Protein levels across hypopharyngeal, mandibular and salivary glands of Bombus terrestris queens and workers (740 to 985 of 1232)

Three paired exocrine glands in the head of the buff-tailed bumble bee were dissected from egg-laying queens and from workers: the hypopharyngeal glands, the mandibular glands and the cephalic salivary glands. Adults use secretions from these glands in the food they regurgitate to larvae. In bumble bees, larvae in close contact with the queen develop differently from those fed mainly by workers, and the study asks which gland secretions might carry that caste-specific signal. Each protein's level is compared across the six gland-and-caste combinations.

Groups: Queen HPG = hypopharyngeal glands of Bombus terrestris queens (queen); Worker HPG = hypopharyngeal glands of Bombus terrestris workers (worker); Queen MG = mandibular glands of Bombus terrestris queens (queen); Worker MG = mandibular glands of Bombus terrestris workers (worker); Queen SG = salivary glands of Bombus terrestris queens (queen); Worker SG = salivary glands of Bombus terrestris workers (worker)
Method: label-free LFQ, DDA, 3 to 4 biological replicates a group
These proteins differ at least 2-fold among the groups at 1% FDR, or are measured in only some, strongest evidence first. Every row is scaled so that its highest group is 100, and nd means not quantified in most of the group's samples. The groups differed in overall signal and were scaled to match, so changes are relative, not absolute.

| id | description | Queen HPG | Worker HPG | Queen MG | Worker MG | Queen SG | Worker SG |
| --- | --- | --- | --- | --- | --- | --- | --- |
| XP_003393185.1 | myophilin isoform X2 | 84 | 100 | 44 | 67 | 23 | 22 |
| XP_003399569.1 | ADP-ribosylation factor-like protein 8B-A | 17 | 19 | 100 | 41 | 35 | nd |
| XP_012166266.1 | threonine--tRNA ligase, cytoplasmic isoform X2 | 31 | 26 | 100 | 50 | 43 | 52 |
| XP_003396836.1 | probable 28S ribosomal protein S23, mitochondrial | 27 | 34 | 100 | nd | nd | nd |
| XP_012174161.1 | uncharacterized protein LOC100647597 | 100 | 84 | 18 | 42 | 59 | 87 |
| XP_003394802.1 | CD109 antigen isoform X2 | 32 | 31 | 100 | 80 | 55 | 46 |
| XP_003395796.2 | ADP-ribosylation factor-binding protein GGA3 | 100 | 66 | 37 | 21 | 43 | 18 |
| XP_003401234.1 | ATP synthase subunit e, mitochondrial | 45 | 27 | 100 | 72 | 100 | 36 |
| XP_003400126.1 | cytochrome P450 6a2 | 58 | 100 | 24 | 41 | 50 | 46 |
| XP_012163498.1 | alanine--glyoxylate aminotransferase 2-like isoform X2 | 32 | 26 | 100 | 66 | 74 | 62 |
| XP_012166420.1 | 39S ribosomal protein L39, mitochondrial | 55 | 59 | 81 | 100 | 33 | 12 |
| XP_003400538.1 | actin-like protein 6B | 24 | 21 | 100 | 42 | 43 | nd |
| XP_003393036.1 | group XV phospholipase A2 | 75 | 100 | 26 | 26 | 31 | 33 |
| XP_003392955.1 | mitochondrial-processing peptidase subunit beta | 31 | 33 | 29 | 29 | 76 | 100 |
| XP_020719262.1 | polyadenylate-binding protein 2-B | 56 | 70 | 60 | 100 | 21 | nd |
| XP_003394930.1 | proteasome subunit beta type-5 | 47 | 36 | 100 | 14 | 16 | nd |
| XP_003394540.1 | proton-coupled amino acid transporter-like protein CG1139 | 80 | 100 | 44 | 23 | 39 | nd |
| XP_003401925.1 | endoplasmin | 100 | 89 | 30 | 47 | 30 | nd |
| XP_020720537.1 | Krueppel-like factor 6 isoform X4 | 25 | 22 | 100 | 94 | 56 | nd |
| XP_003398902.1 | transmembrane 9 superfamily member 4 | 100 | 21 | 24 | 11 | 18 | nd |
| XP_003399162.1 | ovalbumin-related protein X isoform X2 | 56 | 50 | 28 | 25 | 100 | 55 |
| XP_003399304.1 | lipoamide acyltransferase component of branched-chain alpha-keto acid dehydrogenase complex, mitochondrial | 66 | 100 | nd | 22 | nd | nd |
| XP_003401070.1 | dynactin subunit 1 isoform X2 | nd | 11 | 100 | 20 | 74 | nd |
| XP_012164077.1 | signal recognition particle 14 kDa protein | 22 | 59 | 13 | 100 | 52 | nd |
| XP_020721235.1 | malonyl-CoA decarboxylase, mitochondrial isoform X3 | 62 | 100 | nd | nd | 12 | nd |
| XP_020722861.1 | ran-binding protein 9 | 24 | 24 | 67 | 57 | 100 | 47 |
| XP_003398176.1 | carbonyl reductase | 93 | 100 | 30 | 43 | nd | nd |
| XP_003395590.1 | nucleolin | 62 | 63 | 100 | 92 | 45 | 27 |
| XP_012164768.1 | cleavage and polyadenylation specificity factor subunit CG7185 isoform X10 | 32 | 36 | 37 | 13 | 100 | 63 |
| NP_001267823.1 | acyl-CoA delta-9 desaturase | 13 | 25 | 37 | 17 | 67 | 100 |
| XP_003394036.1 | mitochondrial import receptor subunit TOM20 homolog | 47 | 100 | 20 | 41 | 43 | 69 |
| XP_003400576.1 | glycylpeptide N-tetradecanoyltransferase 1 | 75 | 100 | 65 | 76 | 29 | 25 |
| XP_003397812.1 | ras-related protein Rab6 | 100 | 65 | 41 | 30 | 18 | nd |
| XP_003399441.1 | signal recognition particle 54 kDa protein | 85 | 100 | 22 | 28 | nd | nd |
| XP_020722134.1 | B-cell receptor-associated protein 31 | 100 | 99 | 45 | 22 | 30 | 47 |
| XP_020722302.1 | sialidase | 97 | 100 | 43 | 42 | 28 | nd |
| XP_020721832.1 | tensin-1 | 99 | 100 | 40 | 33 | 24 | 23 |
| XP_020719587.1 | syntaxin-7 | nd | nd | 100 | 24 | 9 | nd |
| XP_012164072.2 | proteasome activator complex subunit 4 isoform X1 | 14 | 23 | 100 | 50 | 54 | nd |
| XP_012176437.1 | 6-pyruvoyl tetrahydrobiopterin synthase isoform X2 | 42 | 44 | 47 | 39 | 100 | 17 |
| XP_003401367.1 | peroxiredoxin | 100 | 50 | nd | 11 | nd | nd |
| XP_012169544.1 | palmitoyl-protein thioesterase 1 | 62 | 100 | 26 | 31 | 25 | nd |
| XP_012164327.1 | 39S ribosomal protein L17, mitochondrial | 22 | nd | 100 | 12 | 39 | nd |
| XP_020724232.1 | mitochondrial import inner membrane translocase subunit Tim10 B isoform X4 | 62 | 100 | 20 | 28 | 97 | 47 |
| XP_003399372.1 | serrate RNA effector molecule homolog isoform X3 | 68 | 100 | 30 | 30 | 53 | 52 |
| XP_003396179.1 | V-type proton ATPase 16 kDa proteolipid subunit | 20 | 35 | 92 | 100 | 59 | nd |
| XP_003393069.1 | 5-aminolevulinate synthase, erythroid-specific, mitochondrial | 94 | 100 | 44 | 41 | 43 | 21 |
| XP_012167797.1 | membralin isoform X3 | 26 | 56 | 81 | 66 | 100 | 90 |
| XP_012167122.1 | alanine--tRNA ligase, cytoplasmic isoform X1 | 97 | 100 | 34 | 42 | 42 | 34 |
| XP_020719841.1 | C-terminal-binding protein | 100 | 49 | 22 | 21 | 28 | 34 |
| XP_012164607.1 | dnaJ homolog subfamily C member 3 homolog isoform X1 | 26 | 36 | 39 | 40 | 74 | 100 |
| XP_012169580.1 | transitional endoplasmic reticulum ATPase TER94 | 100 | 87 | 77 | 77 | 32 | 33 |
| XP_003399934.1 | 40S ribosomal protein S26 | 100 | 74 | 74 | 66 | 36 | 30 |
| XP_003395708.1 | dolichyl-diphosphooligosaccharide--protein glycosyltransferase subunit STT3B | 100 | 47 | 32 | 38 | nd | nd |
| XP_003400673.2 | proteasome subunit beta type-4 | 21 | 19 | 100 | 60 | 87 | nd |
| XP_003394626.1 | clustered mitochondria protein homolog | 100 | 79 | 62 | 16 | 69 | 93 |
| XP_003398073.1 | methionine-R-sulfoxide reductase B1 | 60 | 16 | 24 | 15 | 100 | 16 |
| XP_003399202.1 | protein ROP isoform X1 | nd | nd | 38 | 100 | 20 | nd |
| XP_003394616.1 | translocator protein | 18 | 22 | 16 | nd | 100 | 66 |
| XP_012166027.1 | pyridoxine-5'-phosphate oxidase | 75 | 100 | 37 | 30 | 44 | 60 |
| XP_003400137.1 | pyruvate carboxylase, mitochondrial isoform X2 | 49 | 32 | 100 | 73 | 29 | 33 |
| XP_003394299.1 | sex-regulated protein janus-A | 37 | 27 | 74 | 100 | 35 | nd |
| XP_003396417.1 | galactokinase | 45 | 96 | 24 | 37 | 65 | 100 |
| XP_003401718.1 | eukaryotic translation initiation factor 3 subunit C | nd | 19 | 46 | 36 | 100 | 76 |
| XP_003399914.1 | 60S ribosomal protein L24 | 18 | nd | nd | nd | 100 | nd |
| XP_020719243.1 | actin-binding LIM protein 2 isoform X11 | 18 | nd | 25 | 18 | 100 | 50 |
| XP_012166378.1 | ubiquitin-conjugating enzyme E2 N | 80 | 100 | 32 | 21 | nd | nd |
| XP_020720698.1 | uncharacterized protein LOC100651887 | 23 | 33 | 19 | 48 | 100 | nd |
| XP_012166931.1 | mitochondrial intermediate peptidase | 31 | 50 | 52 | 100 | 71 | 86 |
| XP_012164546.1 | ubiquitin-protein ligase E3A isoform X2 | 43 | 35 | 100 | 54 | 47 | 26 |
| XP_012165120.1 | nucleoside diphosphate kinase | 68 | 100 | 32 | 27 | 57 | 29 |
| XP_012171711.1 | charged multivesicular body protein 4b | 22 | 19 | nd | 18 | 100 | 53 |
| XP_003401231.1 | dihydropteridine reductase | 25 | 25 | 62 | 49 | 76 | 100 |
| XP_020718339.1 | protein cornichon isoform X2 | 27 | 24 | 100 | 71 | 54 | 26 |
| XP_003394703.1 | cytochrome c oxidase subunit 6A1, mitochondrial | 22 | 26 | 100 | 67 | 60 | nd |
| XP_003400660.1 | trichohyalin | 21 | 43 | 33 | 100 | 48 | 93 |
| XP_020722369.1 | guanine nucleotide-binding protein G(I)/G(S)/G(T) subunit beta-1 | 52 | 80 | 71 | 100 | 36 | nd |
| XP_003396228.1 | icarapin-like | 99 | 100 | 38 | 38 | 48 | 29 |
| XP_020718465.1 | 2-acylglycerol O-acyltransferase 1 | 75 | 81 | 100 | 73 | 27 | nd |
| XP_020719338.1 | proton-coupled amino acid transporter-like protein pathetic | 35 | 34 | 100 | 39 | 67 | 50 |
| XP_012176057.1 | 40S ribosomal protein S21 | 31 | 31 | 33 | 44 | 62 | 100 |
| XP_003394230.2 | peroxisomal membrane protein 2 | 21 | 25 | 34 | 29 | 33 | 100 |
| XP_012168000.2 | nucleolar and coiled-body phosphoprotein 1 | nd | nd | nd | nd | 100 | 23 |
| XP_020720455.1 | V-type proton ATPase subunit F | 23 | 14 | 100 | 22 | 43 | 40 |
| XP_012170554.1 | acetyl-CoA carboxylase isoform X8 | 92 | 82 | 34 | 100 | 19 | nd |
| XP_012175899.1 | H/ACA ribonucleoprotein complex subunit 3 | 79 | 100 | 28 | 47 | 56 | 77 |
| XP_003398398.1 | cytochrome b-c1 complex subunit 7 | 20 | nd | nd | nd | 100 | nd |
| XP_012166108.1 | laminin subunit gamma-1 isoform X1 | nd | nd | 15 | nd | 100 | nd |
| XP_020718979.1 | methionine--tRNA ligase, cytoplasmic | 25 | 41 | 63 | 100 | 48 | nd |
| XP_003398163.1 | nicotinate phosphoribosyltransferase isoform X1 | 24 | 41 | 68 | 90 | 92 | 100 |
| XP_012168680.1 | GTP-binding nuclear protein Ran | 29 | 44 | 30 | 32 | 100 | 86 |
| XP_003399641.1 | prostaglandin E synthase 3 | nd | nd | 100 | 26 | 20 | nd |
| XP_012164515.1 | regulator of chromosome condensation isoform X1 | 95 | 100 | 37 | 55 | 30 | 21 |
| XP_012176193.1 | nuclear pore complex protein Nup54 isoform X2 | 42 | 27 | 91 | 46 | 100 | 33 |
| XP_003399594.1 | eukaryotic translation initiation factor 5B | 100 | 59 | 25 | 22 | nd | nd |
| XP_012176299.1 | annexin B9 isoform X1 | 17 | nd | 100 | nd | nd | nd |
| XP_012172573.1 | sideroflexin-2 | 33 | 36 | nd | 21 | 100 | nd |
| XP_012169441.1 | phosphomannomutase | 41 | 62 | 61 | 100 | 19 | 24 |
| XP_003397456.1 | 60S ribosomal protein L14 | 18 | 53 | nd | 40 | 100 | nd |
| XP_012175769.1 | glucose-6-phosphate 1-dehydrogenase isoform X2 | 77 | 100 | nd | 37 | 26 | nd |
| XP_003393637.1 | 60S ribosomal protein L11 | 21 | 22 | 25 | 43 | 100 | 86 |
| XP_003393587.1 | 39S ribosomal protein L13, mitochondrial | 44 | 90 | 20 | 47 | 69 | 100 |
| XP_020721574.1 | prenylcysteine oxidase-like isoform X3 | nd | nd | nd | nd | 100 | 16 |
| XP_012168723.1 | GTP-binding nuclear protein Ran | 34 | 31 | 33 | 30 | 100 | 88 |
| XP_003402976.1 | heat shock protein beta-1 isoform X2 | 71 | 23 | 100 | 36 | 48 | 17 |
| XP_012164472.1 | uroporphyrinogen decarboxylase | 100 | 51 | nd | nd | 21 | nd |
| XP_012170655.1 | mediator of RNA polymerase II transcription subunit 15 | 26 | 25 | nd | nd | 100 | nd |
| XP_020723937.1 | coatomer subunit alpha-like | 45 | 24 | 100 | 81 | 50 | nd |
| XP_020720103.1 | uncharacterized protein LOC100643735 | 100 | 49 | 19 | nd | 21 | nd |
| XP_003402246.1 | cytoplasmic dynein 1 light intermediate chain 1 isoform X2 | 93 | 100 | 26 | 66 | 54 | nd |
| XP_020719969.1 | uncharacterized protein LOC100648329 isoform X1 | nd | nd | 13 | 25 | 100 | 35 |
| XP_012168554.1 | glucose-6-phosphate 1-epimerase isoform X2 | 65 | 100 | 20 | 32 | 41 | 80 |
| XP_003396121.1 | probable ribosome biogenesis protein RLP24 | 100 | 53 | 76 | 51 | 18 | 31 |
| XP_020718552.1 | pyruvate kinase isoform X1 | 50 | 34 | 100 | 37 | 38 | 39 |
| XP_003398721.1 | 60S ribosomal protein L17 | 77 | 100 | nd | 25 | nd | nd |
| XP_003399170.1 | endoplasmic reticulum-Golgi intermediate compartment protein 3 isoform X2 | 36 | 26 | 100 | 65 | 45 | nd |
| XP_003403224.1 | peptidyl-prolyl cis-trans isomerase NIMA-interacting 4 | 95 | 100 | 30 | 41 | 47 | 73 |
| XP_012172464.1 | peroxiredoxin 1 | 100 | 80 | 36 | 26 | 49 | nd |
| XP_003393130.1 | heat shock protein 83 | 50 | 87 | 24 | 31 | 56 | 100 |
| XP_003402626.1 | delta-1-pyrroline-5-carboxylate dehydrogenase, mitochondrial | 88 | 100 | 30 | 44 | 29 | nd |
| XP_012169290.1 | regulator of nonsense transcripts 1 | 45 | 21 | 100 | 40 | 96 | 16 |
| XP_012174353.1 | endoplasmic reticulum resident protein 29 | nd | nd | 40 | 100 | nd | nd |
| XP_012175733.1 | lactoylglutathione lyase isoform X3 | 23 | 43 | 34 | 35 | 100 | nd |
| XP_012168951.1 | RING finger protein 121 isoform X2 | 100 | 40 | nd | nd | nd | nd |
| XP_003400827.1 | coatomer subunit zeta-1 isoform X2 | 100 | 56 | 24 | 17 | 26 | 33 |
| XP_012169426.1 | enhancer of mRNA-decapping protein 4 | 22 | 18 | 56 | 41 | 72 | 100 |
| XP_012166902.1 | ER membrane protein complex subunit 2 | 50 | 26 | 31 | 32 | 100 | 64 |
| XP_012170297.1 | synaptotagmin-2 isoform X3 | 41 | 27 | nd | 73 | 96 | 100 |
| XP_020720490.1 | Krueppel-like factor 6 isoform X4 | 20 | 29 | 23 | 30 | 100 | 72 |
| XP_020720314.1 | lissencephaly-1 homolog | 31 | 22 | 29 | 23 | 100 | 45 |
| XP_012166700.1 | uncharacterized protein LOC100647465 | 75 | 100 | nd | 26 | 36 | nd |
| XP_012176755.1 | lysosomal alpha-mannosidase isoform X2 | 80 | 100 | nd | 26 | nd | nd |
| XP_012172633.1 | ras suppressor protein 1 isoform X1 | 51 | 24 | 100 | 42 | 32 | nd |
| XP_012169153.1 | UDP-glucuronosyltransferase 2A3 isoform X1 | 33 | 38 | 40 | 41 | 60 | 100 |
| XP_012163649.1 | protein NDUFAF4 homolog | 24 | nd | 100 | nd | nd | nd |
| XP_012176386.1 | actin-related protein 2/3 complex subunit 5 | 100 | 94 | 28 | 40 | nd | nd |
| XP_003394941.1 | transmembrane protein 147 | 28 | 26 | 100 | 89 | 50 | 30 |
| XP_012167081.1 | N-alpha-acetyltransferase 25, NatB auxiliary subunit | 76 | 100 | 16 | 36 | 60 | 74 |
| XP_003396909.1 | integrin-linked protein kinase homolog pat-4 | 85 | 100 | 32 | 50 | 26 | nd |
| XP_003399449.1 | RAD50-interacting protein 1 | 39 | 58 | 45 | 100 | 77 | 93 |
| XP_012171025.1 | protein CDV3 homolog A | 92 | 100 | 30 | 41 | 82 | nd |
| XP_012174241.1 | triokinase/FMN cyclase | 100 | 72 | 19 | 23 | 36 | 36 |
| XP_012168131.1 | protein disulfide-isomerase A6 homolog | 100 | 58 | 75 | 48 | 35 | 41 |
| XP_003398075.1 | probable 2-oxoglutarate dehydrogenase E1 component DHKTD1, mitochondrial isoform X1 | 71 | 69 | 73 | 100 | 21 | nd |
| XP_012174180.1 | uncharacterized protein LOC100647597 | 45 | 100 | 21 | 46 | 37 | nd |
| XP_003399002.1 | UDP-glucuronosyltransferase 2C1 | 19 | nd | 100 | 15 | 23 | 66 |
| XP_012163634.1 | glutathione S-transferase | 100 | 78 | nd | 20 | nd | nd |
| XP_003397284.1 | T-complex protein 1 subunit zeta | 54 | 30 | 100 | 61 | 35 | nd |
| XP_003393129.2 | heat shock protein 83 | 73 | 84 | 27 | 30 | 49 | 100 |
| XP_003392961.1 | delta-1-pyrroline-5-carboxylate synthase isoform X2 | 100 | 94 | 33 | 30 | 48 | 29 |
| XP_012163661.1 | viral IAP-associated factor homolog | 44 | 59 | 20 | 21 | 48 | 100 |
| XP_020718283.1 | heterogeneous nuclear ribonucleoprotein R, partial | 95 | 100 | 43 | 20 | 40 | 75 |
| XP_003399616.1 | eukaryotic translation initiation factor 5B | 20 | nd | 100 | 29 | 40 | nd |
| XP_003402656.1 | microsomal glutathione S-transferase 1 | 30 | 17 | 29 | nd | 31 | 100 |
| XP_012170826.1 | talin-1 isoform X1 | 56 | 100 | 24 | 68 | nd | nd |
| XP_003403142.1 | transmembrane emp24 domain-containing protein bai | 58 | 43 | 52 | 100 | 26 | nd |
| XP_012168086.1 | protein tyrosine phosphatase type IVA 1 | 28 | 27 | 100 | 66 | 48 | 45 |
| XP_012171023.1 | putative gamma-glutamylcyclotransferase CG2811 isoform X4 | 100 | 76 | 53 | 48 | 33 | 29 |
| XP_003396215.1 | apoptosis-inducing factor 1, mitochondrial | 72 | 100 | 33 | 21 | 24 | 36 |
| XP_003394781.1 | exportin-2 | 57 | 100 | 29 | 41 | 49 | 87 |
| XP_003403071.1 | ubiquinone biosynthesis O-methyltransferase, mitochondrial | 100 | 87 | 29 | 48 | 30 | nd |
| NP_001267838.1 | farnesyl pyrophosphate synthase-like | 31 | 54 | 34 | 49 | 100 | 98 |
| XP_020718437.1 | acetyl-CoA acetyltransferase, mitochondrial isoform X2 | 100 | 60 | nd | nd | 22 | nd |
| XP_012171613.1 | aspartate--tRNA ligase, cytoplasmic | 35 | 66 | 27 | 53 | 77 | 100 |
| XP_012169952.2 | lamin-C isoform X2 | 26 | 61 | nd | 21 | 63 | 100 |
| XP_012167216.2 | ras-related protein Rab-5C | 27 | 30 | 22 | 49 | 85 | 100 |
| XP_012163776.1 | NSFL1 cofactor p47 | 100 | 67 | 23 | 20 | 21 | nd |
| XP_012169519.1 | trans-1,2-dihydrobenzene-1,2-diol dehydrogenase | 70 | 85 | 28 | 22 | 100 | nd |
| XP_020719751.1 | serine proteinase stubble | 55 | 74 | 25 | 58 | 63 | 100 |
| XP_012172000.1 | GTP-binding protein SAR1 | 34 | 35 | 40 | 33 | 100 | 41 |
| XP_003402870.1 | aspartate aminotransferase, mitochondrial | 100 | 87 | 63 | 72 | 22 | 26 |
| XP_003392883.1 | NADH dehydrogenase [ubiquinone] 1 alpha subcomplex subunit 12 | 55 | 37 | 56 | 31 | 100 | 91 |
| XP_020721560.1 | prenylcysteine oxidase-like isoform X3 | nd | nd | nd | 14 | 67 | 100 |
| XP_020723459.1 | ubiquitin-conjugating enzyme E2 G2 isoform X2 | 98 | 54 | 78 | 20 | 100 | 70 |
| XP_012169288.1 | regulator of nonsense transcripts 1 | 91 | 100 | 34 | 38 | 34 | 37 |
| XP_003396281.1 | uncharacterized protein LOC100649211 | 100 | 64 | 75 | 62 | 29 | 29 |
| XP_012164113.1 | proteasome subunit alpha type-7-1 | 70 | 100 | 33 | 44 | 51 | 61 |
| XP_003395520.1 | ras-related protein Rab-1A | 43 | 23 | 100 | 31 | 53 | 54 |
| XP_020718597.1 | nucleoplasmin-like protein isoform X2 | 31 | 26 | 75 | 100 | 38 | 64 |
| XP_012169523.1 | palmitoyl-protein thioesterase 1 | nd | nd | 14 | 33 | 54 | 100 |
| XP_003402569.2 | large proline-rich protein BAG6 | 100 | 55 | 73 | 77 | 27 | nd |
| XP_012168471.1 | 28S ribosomal protein S18b, mitochondrial | 100 | 66 | 34 | 36 | 38 | 28 |
| XP_003401132.1 | 60S ribosomal protein L4 | nd | nd | 55 | 100 | 16 | nd |
| XP_012176634.1 | probable nuclear transport factor 2 isoform X2 | 25 | 35 | 90 | 100 | nd | nd |
| XP_020718392.1 | histone H3 | 100 | 22 | 26 | 25 | 55 | 19 |
| XP_003394668.1 | annexin B9 | 45 | 44 | 100 | 74 | 33 | nd |
| XP_012176514.1 | mpv17-like protein isoform X4 | 22 | 39 | 26 | 32 | 65 | 100 |
| XP_012166086.1 | ubiquitin carboxyl-terminal hydrolase | 31 | 56 | 40 | 87 | 100 | nd |
| XP_003398787.1 | ubiquitin carboxyl-terminal hydrolase isozyme L5 | nd | 21 | nd | nd | 100 | nd |
| XP_012164092.1 | 40S ribosomal protein S5 | 100 | 42 | 55 | 21 | 24 | nd |
| XP_020718791.1 | IST1 homolog | 27 | 21 | 100 | nd | nd | nd |
| XP_012168476.1 | 28S ribosomal protein S18b, mitochondrial | 99 | 87 | 84 | 100 | 34 | nd |
| XP_020719519.1 | uncharacterized protein LOC100649996 | 100 | 88 | 48 | 49 | 51 | 30 |
| XP_003395195.1 | T-complex protein 1 subunit alpha | 56 | 100 | 28 | 46 | 68 | 71 |
| XP_003397462.1 | heat shock 70 kDa protein cognate 4 | 100 | 53 | 50 | 21 | 45 | nd |
| XP_020719491.1 | adenylate kinase isoenzyme 1 | 100 | 99 | 66 | 59 | 21 | 33 |
| XP_020724301.1 | glutamic acid-rich protein | 30 | 27 | 74 | 52 | 88 | 100 |
| XP_003398920.1 | transmembrane 9 superfamily member 4 | 85 | 78 | 43 | 29 | 68 | 100 |
| XP_003394784.1 | lipase maturation factor 2 | 43 | 25 | 30 | 60 | 20 | 100 |
| XP_012163241.1 | probable phospholipid-transporting ATPase IIB isoform X3 | 18 | nd | 100 | 39 | 57 | 16 |
| XP_003402634.1 | caprin homolog | 100 | 80 | 27 | 34 | 47 | nd |
| XP_003393714.1 | transketolase isoform X1 | 100 | 97 | 32 | 34 | 38 | 46 |
| XP_003394200.1 | surfeit locus protein 4 homolog | 100 | 52 | 36 | 31 | nd | nd |
| XP_012169977.1 | lamin-C isoform X2 | 27 | 29 | 28 | 29 | 79 | 100 |
| XP_003403349.1 | programmed cell death protein 5 | 22 | nd | 100 | 99 | 37 | nd |
| XP_003393379.1 | cytochrome P450 9e2 | 100 | 62 | 79 | 41 | 50 | 33 |
| XP_012171991.1 | eIF-2-alpha kinase activator GCN1 | 25 | 42 | 59 | 44 | 100 | nd |
| XP_012168042.1 | fasciclin-2 isoform X3 | 80 | 100 | 35 | 52 | 51 | nd |
| XP_003402924.1 | UDP-glucuronosyltransferase 2B15-like | 100 | 57 | 43 | 21 | nd | nd |
| XP_003397263.1 | eukaryotic translation initiation factor 3 subunit H | 32 | 34 | 100 | 24 | 47 | nd |
| XP_003396915.1 | integrin-linked protein kinase homolog pat-4 | nd | nd | 100 | 21 | 24 | nd |
| XP_003398520.1 | pyridoxal kinase | 28 | 36 | 100 | 56 | 62 | 60 |
| XP_003399439.2 | translocon-associated protein subunit gamma | 83 | 100 | 38 | 34 | 43 | 55 |
| XP_012173319.1 | GPI transamidase component PIG-S | nd | nd | 100 | 51 | 26 | nd |
| XP_003400485.1 | oligosaccharyltransferase complex subunit OSTC | nd | nd | 19 | 36 | 59 | 100 |
| XP_012163951.1 | 40S ribosomal protein S29 isoform X2 | 81 | 100 | 53 | 66 | 30 | 39 |
| XP_003403028.2 | 3-ketoacyl-CoA thiolase, mitochondrial | 85 | 100 | 48 | 35 | 73 | nd |
| XP_003401364.1 | peroxiredoxin | 96 | 100 | 35 | 60 | 39 | 34 |
| XP_020720937.1 | nascent polypeptide-associated complex subunit alpha isoform X4 | 16 | nd | 100 | 71 | 76 | 53 |
| XP_003394038.1 | rRNA 2'-O-methyltransferase fibrillarin | 100 | 82 | 52 | 57 | 51 | 28 |
| XP_003394807.1 | V-type proton ATPase subunit H isoform X2 | 39 | 77 | 35 | 47 | 72 | 100 |
| XP_012163407.1 | ubiquitin-conjugating enzyme E2-17 kDa | 85 | 100 | 55 | 38 | 37 | 28 |
| XP_020722722.1 | 26S proteasome non-ATPase regulatory subunit 4 isoform X1 | 24 | 100 | nd | nd | nd | nd |
| XP_012167958.1 | Golgi SNAP receptor complex member 2 | 60 | 51 | 100 | 36 | 22 | 35 |
| XP_003397287.3 | T-complex protein 1 subunit zeta | 100 | 62 | nd | 27 | 24 | nd |
| XP_012175822.1 | fatty-acid amide hydrolase 2 | 51 | 28 | 85 | 100 | nd | nd |
| XP_003395273.1 | T-complex protein 1 subunit alpha | 35 | nd | 77 | 100 | 92 | nd |
| XP_003395850.1 | probable glucosamine 6-phosphate N-acetyltransferase | nd | nd | 33 | 24 | 100 | 54 |
| XP_012175613.1 | spatacsin isoform X2 | nd | 22 | 100 | 41 | 39 | nd |
| XP_012166849.1 | histone deacetylase Rpd3 | 100 | 81 | 77 | 28 | 35 | 63 |
| XP_003398304.3 | probable signal peptidase complex subunit 2 | 38 | 53 | 94 | 100 | 44 | nd |
| XP_012172227.1 | mimitin, mitochondrial | 29 | 38 | 98 | 56 | 65 | 100 |
| XP_012173620.1 | uncharacterized protein LOC100643181 | 35 | 41 | 100 | 50 | 24 | 22 |
| XP_020718843.1 | uncharacterized protein LOC100644055 | 100 | 84 | 56 | 53 | 55 | 26 |
| XP_003396495.1 | ejaculatory bulb-specific protein 3 isoform X2 | 93 | 100 | 41 | 45 | 42 | 26 |
| XP_003394206.1 | surfeit locus protein 4 homolog | 28 | 33 | 41 | 32 | 100 | 77 |
| XP_012164538.1 | ubiquitin-protein ligase E3A isoform X2 | 100 | 63 | 79 | 32 | 35 | nd |
| XP_020723335.1 | myb-like protein X | 27 | 49 | 23 | 53 | 100 | 88 |
| XP_012174154.1 | protein FAM151B isoform X2 | 60 | 28 | 100 | 71 | 43 | 80 |
| XP_003399455.1 | protein stunted isoform X2 | 26 | 23 | 100 | 53 | 65 | nd |
| XP_003395039.1 | eukaryotic translation initiation factor 1A, X-chromosomal | 29 | 31 | 100 | 72 | 84 | 47 |
| XP_003402732.1 | transcription factor BTF3 homolog 4 | 100 | 78 | 31 | 33 | 53 | nd |
| XP_003400984.1 | 3-hydroxyisobutyryl-CoA hydrolase, mitochondrial | 100 | 86 | 27 | nd | nd | nd |
| XP_012174983.2 | probable enoyl-CoA hydratase, mitochondrial | 100 | 90 | 24 | 58 | 68 | 32 |
| XP_020720575.1 | ras-related GTP-binding protein A | nd | nd | 23 | 43 | 84 | 100 |
| XP_003402709.1 | glutamate--cysteine ligase regulatory subunit isoform X1 | 38 | 32 | 60 | 58 | 100 | 56 |